# Whole saliva proteome of healthy adults across an experimental gingivitis time course

Healthy adults gave whole unstimulated saliva at five time points in an experimental gingivitis study, from baseline to day 35. In this model, volunteers usually stop oral hygiene so that dental plaque builds up and gum inflammation develops, then resume hygiene so the inflammation can resolve. Saliva collects proteins from the salivary glands, shed oral epithelium, immune cells such as neutrophils, and gingival crevicular fluid. The study tested whether label-free mass spectrometry can follow inflammation-related salivary proteins as well as antibody-based assays can.

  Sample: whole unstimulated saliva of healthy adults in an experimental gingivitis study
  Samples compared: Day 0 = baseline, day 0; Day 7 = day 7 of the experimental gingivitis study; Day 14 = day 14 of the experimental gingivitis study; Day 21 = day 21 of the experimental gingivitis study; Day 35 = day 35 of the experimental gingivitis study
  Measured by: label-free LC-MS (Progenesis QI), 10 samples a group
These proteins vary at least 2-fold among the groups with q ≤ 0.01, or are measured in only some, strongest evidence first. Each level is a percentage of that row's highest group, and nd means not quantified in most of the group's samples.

| gene name | accession | protein name | Day 0 | Day 7 | Day 14 | Day 21 | Day 35 |
| --- | --- | --- | --- | --- | --- | --- | --- |
| RAD23B/RAD23A | P54727 | UV excision repair protein RAD23 homolog B | 67 | 100 | 76 | 24 | 26 |
| MUC16 | Q8WXI7 | Mucin-16 | 100 | 99 | 70 | 31 | 28 |
| FGA | P02671 | Fibrinogen alpha chain | 45 | 27 | 41 | 69 | 100 |
| IGKV2D-40 | P01614 | Immunoglobulin kappa variable 2D-40 | 100 | 93 | 75 | 34 | 28 |
| IGKV2D-28 | P01615 | Immunoglobulin kappa variable 2D-28 | 100 | 93 | 76 | 37 | 28 |
| IGKV1-39 | P01597 | Immunoglobulin kappa variable 1-39 | 41 | 26 | 47 | 100 | 90 |
| BPIFA1 | Q9NP55 | BPI fold-containing family A member 1 | 20 | 20 | 26 | 48 | 100 |
| TMSB10 | P63313 | Thymosin beta-10 | 100 | 69 | 65 | 29 | 30 |
| HNRNPA2B1 | P22626 | Heterogeneous nuclear ribonucleoproteins A2/B1 | 41 | 38 | 56 | 100 | 95 |
| FGB | P02675 | Fibrinogen beta chain | 68 | 40 | 53 | 67 | 100 |
| ACTR3/ACTR3B | P61158 | Actin-related protein 3 | 41 | 42 | 45 | 91 | 100 |
| CPA4 | Q9UI42 | Carboxypeptidase A4 | 100 | 84 | 65 | 38 | 42 |
| UBE2L3 | P68036 | Ubiquitin-conjugating enzyme E2 L3 | 40 | 45 | 75 | 100 | 98 |
| S100A7/S100A7A | P31151 | Protein S100-A7 | 64 | 45 | 53 | 74 | 100 |
| TTR | P02766 | Transthyretin | 69 | 68 | 39 | 41 | 100 |
| H1-5 | P16401 | Histone H1.5 | 100 | 61 | 42 | 70 | 54 |
| ADIRF | Q15847 | Adipogenesis regulatory factor | 83 | 100 | 84 | 50 | 48 |
| PSMA7/PSMA8 | O14818 | Proteasome subunit alpha type-7 | 55 | 50 | 65 | 99 | 100 |

The proteins that shift over the time course share no single theme. Mucin-16, thymosin beta-10 and two immunoglobulin kappa variable regions are highest at baseline and lower by days 21 and 35, while BPIFA1 and the fibrinogen alpha and beta chains reach their highest levels at day 35. Fibrinogen is a plasma protein that can enter saliva through gingival bleeding or crevicular fluid, and immunoglobulin variable regions depend partly on each person's antibody repertoire.